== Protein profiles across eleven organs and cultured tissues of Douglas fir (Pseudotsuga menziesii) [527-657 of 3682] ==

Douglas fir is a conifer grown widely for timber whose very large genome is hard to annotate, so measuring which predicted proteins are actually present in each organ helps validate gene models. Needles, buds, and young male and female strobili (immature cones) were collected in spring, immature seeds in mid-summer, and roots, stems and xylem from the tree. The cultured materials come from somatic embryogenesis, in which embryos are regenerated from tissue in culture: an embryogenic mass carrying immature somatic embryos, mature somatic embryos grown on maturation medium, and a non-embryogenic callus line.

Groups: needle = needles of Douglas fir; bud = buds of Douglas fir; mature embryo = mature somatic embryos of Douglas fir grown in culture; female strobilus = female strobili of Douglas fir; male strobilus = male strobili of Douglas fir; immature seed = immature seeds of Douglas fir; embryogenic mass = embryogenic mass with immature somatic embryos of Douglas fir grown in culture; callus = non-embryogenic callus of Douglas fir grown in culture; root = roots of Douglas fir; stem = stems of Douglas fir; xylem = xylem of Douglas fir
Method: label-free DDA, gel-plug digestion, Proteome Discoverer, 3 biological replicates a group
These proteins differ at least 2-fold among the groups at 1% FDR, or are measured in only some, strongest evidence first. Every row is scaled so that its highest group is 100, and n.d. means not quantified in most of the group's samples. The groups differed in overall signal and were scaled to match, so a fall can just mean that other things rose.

gene_or_accession	protein	needle	bud	mature embryo	female strobilus	male strobilus	immature seed	embryogenic mass	callus	root	stem	xylem
PSME_00024375-RA	probable glutamate carboxypeptidase 2	62	11	n.d.	4	4	5	2	100	50	55	86
PSME_00021394-RA		100	n.d.	1	n.d.	n.d.	n.d.	1	10	n.d.	43	n.d.
PSME_00019162-RA	probable L-ascorbate peroxidase 6, chloroplastic isoform X1	100	9	14	5	8	5	1	8	5	25	21
PSME_00002687-RA	L-ascorbate oxidase homolog	n.d.	16	2	74	19	n.d.	58	40	67	22	100
PSME_00007237-RA	embryonic protein DC-8	n.d.	<1	100	<1	66	30	<1	n.d.	n.d.	<1	<1
PSME_00007928-RA	presequence protease 2, chloroplastic/mitochondrial-like isoform X2	100	4	4	14	7	4	9	3	3	23	n.d.
PSME_00009881-RA	glucose-6-phosphate 1-dehydrogenase, cytoplasmic isoform	63	7	11	8	22	15	7	17	56	45	100
PSME_00022365-RA	dehydroascorbate reductase family protein	n.d.	<1	63	n.d.	100	51	n.d.	n.d.	3	2	4
PSME_00004177-RA	V-type proton ATPase catalytic subunit A	5	9	10	11	23	7	21	22	13	10	100
PSME_00004400-RA	expansin-like A1	5	19	5	16	13	4	5	32	8	44	100
PSME_00050308-RA	thioredoxin F-type, chloroplastic-like	100	7	6	5	6	11	4	51	23	18	11
PSME_00029135-RA	probable linoleate 9S-lipoxygenase 5-like	5	n.d.	42	100	11	48	n.d.	1	n.d.	6	n.d.
PSME_00037335-RA	protein RALF-like 33	20	1	n.d.	2	11	n.d.	<1	3	3	23	100
PSME_00007391-RA	gamma carbonic anhydrase-like 1, mitochondrial	4	6	43	3	6	100	10	14	8	5	6
PSME_00009173-RA	protein TIC110, chloroplastic-like	100	15	8	20	12	10	30	40	23	26	1
PSME_00024088-RA	strictosidine synthase 3-like	2	<1	n.d.	3	100	5	n.d.	n.d.	<1	n.d.	n.d.
PSME_00021602-RA	17.1 kDa class II heat shock protein	46	8	79	7	20	100	2	5	16	23	17
PSME_00005252-RA	subtilisin-like protease	n.d.	1	n.d.	6	8	5	7	100	21	60	11
PSME_00023357-RA	2-hydroxyacyl-CoA lyase	6	19	13	25	27	22	13	41	100	33	94
PSME_00026039-RA	ATP-citrate synthase alpha chain protein 2	42	44	11	98	23	n.d.	31	4	100	14	10
PSME_00017765-RA	1,4-dihydroxy-2-naphthoyl-CoA synthase, peroxisomal isoform X1	100	9	4	16	12	5	3	13	6	19	2
PSME_00034559-RA	ribosomal protein S8 (chloroplast)	100	8	1	17	3	3	<1	<1	n.d.	16	n.d.
PSME_00040532-RA	IAP-like protein 1 isoform 5	7	16	100	6	10	70	40	52	23	15	<1
PSME_00018397-RA	putative metallophosphatase family protein	n.d.	n.d.	<1	n.d.	<1	n.d.	3	100	<1	n.d.	n.d.
PSME_00008032-RA	heat-shock protein, putative	14	2	5	2	3	100	6	3	13	7	3
PSME_00000513-RA	protein DJ-1 homolog D-like isoform X2	38	7	42	13	22	29	6	31	8	27	100
PSME_00003891-RA	zinc finger CCCH domain-containing protein 8-like isoform X1	4	8	100	15	6	16	75	55	6	14	1
PSME_00003604-RA	asparagine--tRNA ligase, cytoplasmic 1 isoform X2	2	1	n.d.	<1	n.d.	n.d.	n.d.	n.d.	n.d.	100	9
PSME_00031612-RA	uninformative	100	n.d.	21	1	n.d.	35	26	72	58	43	3
PSME_00023820-RA		5	<1	<1	n.d.	n.d.	n.d.	1	9	<1	100	n.d.
PSME_00018830-RA	L-ascorbate oxidase homolog	4	25	77	25	23	19	13	100	44	17	18
PSME_00046623-RA	12-oxophytodienoate reductase 7	6	9	10	14	4	100	n.d.	5	13	30	34
PSME_00028086-RA	RNA-binding protein 39	n.d.	4	13	3	2	8	100	8	13	3	2
PSME_00019330-RA	reticulon-like protein B1	1	5	46	14	11	100	8	<1	4	2	n.d.
PSME_00033017-RA	low-temperature-induced cysteine proteinase-like	n.d.	n.d.	<1	1	1	n.d.	83	5	100	17	5
PSME_00003773-RA	malate synthase, glyoxysomal	6	<1	33	<1	47	100	13	69	1	<1	n.d.
PSME_00046202-RA	histone H2A variant	25	100	43	52	27	22	17	12	37	61	2
PSME_00037004-RA	leucoanthocyanidin dioxygenase	n.d.	100	<1	40	<1	n.d.	n.d.	n.d.	44	n.d.	n.d.
PSME_00008387-RA	beta-galactosidase 8	n.d.	11	1	26	100	n.d.	n.d.	8	18	75	33
PSME_00018936-RA	probable rhamnose biosynthetic enzyme 1	2	13	7	22	31	10	66	8	100	5	n.d.
PSME_00000873-RA	DNA-directed RNA polymerase II subunit 1	n.d.	9	11	100	71	7	24	1	2	n.d.	n.d.
PSME_00009636-RA	glutathione S-transferase	n.d.	n.d.	20	n.d.	1	100	n.d.	2	1	<1	n.d.
PSME_00052196-RA	not_annotated	n.d.	n.d.	<1	n.d.	n.d.	100	n.d.	n.d.	<1	n.d.	n.d.
PSME_00004308-RA	poly	n.d.	n.d.	100	n.d.	2	12	<1	n.d.	n.d.	8	6
PSME_00052472-RA	scopoletin glucosyltransferase	100	8	n.d.	16	5	n.d.	n.d.	2	9	50	20
PSME_00042476-RA	fibrous sheath CABYR-binding protein-like isoform X2	n.d.	8	11	100	42	25	n.d.	1	31	<1	n.d.
PSME_00025544-RA	putative glucose-6-phosphate 1-epimerase	100	13	9	24	14	6	12	34	7	82	80
PSME_00005166-RA	laccase-12	38	1	n.d.	100	3	n.d.	n.d.	45	24	12	4
PSME_00037845-RA	leucoanthocyanidin dioxygenase	n.d.	100	9	47	2	2	n.d.	4	61	2	5
PSME_00036706-RA	DEAD-box ATP-dependent RNA helicase 37-like	11	93	100	78	38	50	74	69	14	95	2
PSME_00057094-RA	ribosomal L1 domain-containing protein 1 isoform X2	n.d.	<1	<1	1	<1	100	n.d.	<1	<1	<1	n.d.
PSME_00005297-RA	probable inactive purple acid phosphatase 2	n.d.	1	3	2	4	15	34	100	3	3	3
PSME_00031342-RA	probable aldo-keto reductase 1-like	100	5	5	4	13	12	7	19	21	56	28
PSME_00016649-RA	LOW QUALITY PROTEIN: CO(2)-response secreted protease	20	4	2	n.d.	n.d.	n.d.	<1	100	11	16	22
PSME_00051096-RA		18	7	1	9	22	n.d.	n.d.	12	100	23	40
PSME_00004895-RA	phosphomethylpyrimidine synthase, chloroplastic isoform X1	13	48	3	100	45	3	24	2	40	2	n.d.
PSME_00001542-RA	ADP-glucose phosphorylase	25	6	8	14	30	9	4	8	13	22	100
PSME_00000537-RA	ruBisCO large subunit-binding protein subunit alpha isoform X1	4	6	6	6	4	100	16	18	6	3	3
PSME_00032340-RA	WEB family protein At5g55860	100	6	8	17	18	15	21	13	13	14	22
PSME_00014796-RA	ribulose bisphosphate carboxylase/oxygenase activase, chloroplastic-like isoform X1	100	n.d.	n.d.	5	<1	n.d.	n.d.	n.d.	n.d.	9	n.d.
PSME_00035279-RA	bifunctional L-3-cyanoalanine synthase/cysteine synthase 2, mitochondrial isoform X1	100	6	47	2	1	30	56	46	27	9	n.d.
PSME_00037177-RA	peroxidase 12-like	n.d.	n.d.	<1	n.d.	n.d.	100	n.d.	n.d.	n.d.	n.d.	n.d.
PSME_00009882-RA	glucose-6-phosphate 1-dehydrogenase, cytoplasmic isoform	100	5	79	77	10	71	16	20	62	62	29
PSME_00003877-RA	sucrose synthase 2	100	14	72	22	36	2	5	10	9	26	21
PSME_00052011-RA	hydroquinone glucosyltransferase-like	n.d.	1	3	2	n.d.	n.d.	n.d.	1	n.d.	73	100
PSME_00014646-RA	KH domain-containing protein At4g18375	100	14	70	15	19	25	78	55	10	20	2
PSME_00031238-RA	alkaline/neutral invertase CINV2	n.d.	8	7	6	100	50	11	22	13	7	3
PSME_00007300-RA	transketolase, chloroplastic-like	3	n.d.	100	n.d.	41	10	n.d.	n.d.	n.d.	4	1
PSME_00001282-RA	ZCN9 protein	3	<1	100	n.d.	7	11	n.d.	n.d.	n.d.	6	1
PSME_00026747-RA	Sucrose phosphate synthase 3F isoform 5	100	1	14	n.d.	18	14	3	2	3	26	6
PSME_00015628-RA	60S ribosomal protein L27-3	9	29	31	30	4	100	23	7	13	4	n.d.
PSME_00012536-RA	glutamate-1-semialdehyde 2,1-aminomutase, chloroplastic	100	22	12	35	12	9	10	8	11	30	20
PSME_00021428-RA	putative dihydroxy-acid dehydratase, mitochondrial	8	19	22	7	16	19	10	28	8	25	100
PSME_00015004-RA		13	6	100	5	35	64	72	58	7	39	8
PSME_00022708-RA	lysosomal Pro-X carboxypeptidase-like	100	2	7	6	64	5	13	5	4	16	12
PSME_00029871-RA	28 kDa ribonucleoprotein, chloroplastic-like	100	17	19	12	6	6	13	14	3	18	n.d.
PSME_00020701-RA	60S ribosomal protein L14-1	100	76	78	74	18	65	55	17	57	26	4
PSME_00016651-RA	nascent polypeptide-associated complex subunit alpha-like protein 1	15	43	4	29	24	3	15	7	20	30	100
PSME_00017679-RA	protein SGT1 homolog	100	27	9	24	16	4	15	12	25	42	41
PSME_00033380-RA	peroxidase 4-like	2	4	8	n.d.	n.d.	n.d.	<1	1	n.d.	100	5
PSME_00000728-RA	Proteasome subunit beta type-6	73	21	13	14	17	5	26	40	13	84	100
PSME_00038196-RA	fibrous sheath CABYR-binding protein-like isoform X2	3	6	n.d.	67	42	n.d.	n.d.	12	100	2	n.d.
PSME_00015394-RA	glyceraldehyde-3-phosphate dehydrogenase GAPCP2, chloroplastic	7	23	14	23	26	12	16	24	25	27	100
PSME_00050287-RA	pyruvate dehydrogenase E1 component subunit alpha-3, chloroplastic	n.d.	4	14	16	100	3	19	8	7	5	3
PSME_00025958-RA	sucrose-phosphatase 2-like	100	1	16	6	9	22	6	13	4	31	11
PSME_00000267-RA	xylose isomerase	65	5	44	7	54	92	6	17	3	42	100
PSME_00053053-RA	(RS)-norcoclaurine 6-O-methyltransferase	100	n.d.	n.d.	n.d.	n.d.	n.d.	n.d.	n.d.	6	52	<1
PSME_00022590-RA	probable glutathione S-transferase parC	100	2	n.d.	3	7	74	1	18	58	22	n.d.
PSME_00026047-RA	disease resistance response protein 206	100	2	1	1	15	n.d.	4	10	1	97	5
PSME_00052358-RA	germin-like protein subfamily 1 member 1	100	9	n.d.	2	10	7	n.d.	4	5	58	n.d.
PSME_00022177-RA	4-coumarate--CoA ligase 2 isoform X1	3	19	100	63	20	49	5	<1	70	3	2
PSME_00028912-RA	serine carboxypeptidase-like 45	27	4	100	n.d.	<1	2	65	19	1	4	1
PSME_00009635-RA	glutathione S-transferase F10-like	4	22	7	34	6	n.d.	13	3	71	9	100
PSME_00026848-RA	zinc finger CCCH domain-containing protein 55 isoform X2	100	65	4	61	69	n.d.	16	2	4	41	4
PSME_00000265-RA	xylose isomerase	19	n.d.	68	2	38	100	14	13	18	25	44
PSME_00019422-RA	33 kDa ribonucleoprotein, chloroplastic	100	19	18	21	15	12	6	3	3	24	24
PSME_00050431-RA	leucoanthocyanidin dioxygenase	n.d.	75	3	42	1	<1	n.d.	n.d.	100	n.d.	8
PSME_00032632-RA	Elongation factor Ts	100	14	6	29	n.d.	n.d.	2	n.d.	<1	30	n.d.
PSME_00054095-RA	phytoene dehydrogenase, chloroplastic/chromoplastic-like isoform X1	100	n.d.	2	1	n.d.	n.d.	2	<1	n.d.	5	n.d.
PSME_00002559-RA	heat shock protein 83	100	27	30	6	4	13	18	55	8	12	4
PSME_00014255-RA	GDSL esterase/lipase At4g01130 isoform X1	n.d.	6	n.d.	1	15	2	n.d.	11	22	100	3
PSME_00022344-RA	phenylalanine ammonia-lyase-like	15	100	13	65	36	15	7	4	57	19	20
PSME_00026541-RA	reticulon-like protein B2	5	16	45	35	30	100	15	5	24	12	17
PSME_00050927-RA	pathogenesis-related protein bet V I family protein	1	12	<1	5	n.d.	n.d.	7	100	16	n.d.	n.d.
PSME_00003830-RA		4	11	100	13	27	86	41	58	13	9	8
PSME_00040688-RA	serine/arginine-rich splicing factor RSZ22A-like isoform X1	6	6	80	9	8	n.d.	100	14	2	3	n.d.
PSME_00033188-RA	probable pectinesterase/pectinesterase inhibitor 34	n.d.	2	n.d.	2	4	4	n.d.	1	3	53	100
PSME_00007931-RA	LOW QUALITY PROTEIN: presequence protease 1, chloroplastic/mitochondrial-like, partial	100	8	9	15	4	n.d.	13	7	6	28	6
PSME_00000424-RA	WD repeat-containing protein 43-like	12	100	57	64	35	16	79	31	11	8	3
PSME_00005278-RA	Ferritin 4 isoform 1	6	2	22	<1	12	n.d.	7	100	8	5	29
PSME_00006858-RA	protein argonaute 4B	n.d.	n.d.	100	n.d.	n.d.	17	5	1	n.d.	n.d.	n.d.
PSME_00014359-RA	beta-fructofuranosidase, insoluble isoenzyme CWINV1	7	7	n.d.	<1	5	n.d.	12	34	2	100	46
PSME_00014113-RA	WD-40 repeat-containing protein MSI1	100	24	9	24	16	5	22	2	8	23	12
PSME_00041793-RA	mannose-1-phosphate guanylyltransferase 1	38	26	n.d.	59	25	n.d.	4	<1	100	22	30
PSME_00017647-RA	cysteine synthase, chloroplastic/chromoplastic-like isoform X1	100	10	9	13	14	10	9	18	14	30	35
PSME_00019172-RA	COBW domain-containing protein 1-like	60	56	99	33	34	24	100	31	15	22	3
PSME_00033691-RA	mitochondrial import receptor subunit TOM9-2-like	73	100	26	70	72	4	27	18	71	63	59
PSME_00021312-RA	serine carboxypeptidase 1	76	8	7	5	100	2	2	1	41	77	36
PSME_00045363-RA	chlorophyll a-b binding protein 6, chloroplastic-like	100	4	n.d.	9	2	n.d.	n.d.	n.d.	n.d.	21	4
PSME_00038632-RA	ribosomal L1 domain-containing protein 1 isoform X1	3	100	28	53	22	11	44	13	25	13	n.d.
PSME_00012512-RA	NAD-dependent malic enzyme 62 kDa isoform, mitochondrial	36	6	4	6	6	5	6	13	6	36	100
PSME_00039051-RA	dirigent protein 11-like	8	53	n.d.	100	66	n.d.	n.d.	n.d.	<1	2	7
PSME_00055484-RA	cytochrome P450 76C1	100	4	1	9	3	n.d.	n.d.	1	78	10	3
PSME_00029244-RA	nucleolin	6	13	100	19	7	33	42	6	5	8	1
PSME_00006060-RA	nudix hydrolase 19, chloroplastic	57	20	100	31	43	22	14	28	3	29	n.d.
PSME_00024107-RA	flavoprotein	100	5	n.d.	9	3	n.d.	n.d.	6	n.d.	41	12
PSME_00025045-RA	subtilisin-like protease isoform X2	15	8	<1	2	100	3	n.d.	16	4	<1	<1
PSME_00034975-RA	enhanced disease susceptibility protein	100	22	6	14	6	6	6	59	28	77	38
PSME_00031495-RA	isoflavone reductase-like protein	84	7	4	3	100	10	2	4	10	15	n.d.
PSME_00021635-RA	Peroxidase superfamily protein	6	2	<1	n.d.	n.d.	n.d.	n.d.	n.d.	100	6	5
PSME_00029374-RA	subtilisin-like protease SBT5.3	4	<1	1	n.d.	100	n.d.	<1	n.d.	n.d.	n.d.	n.d.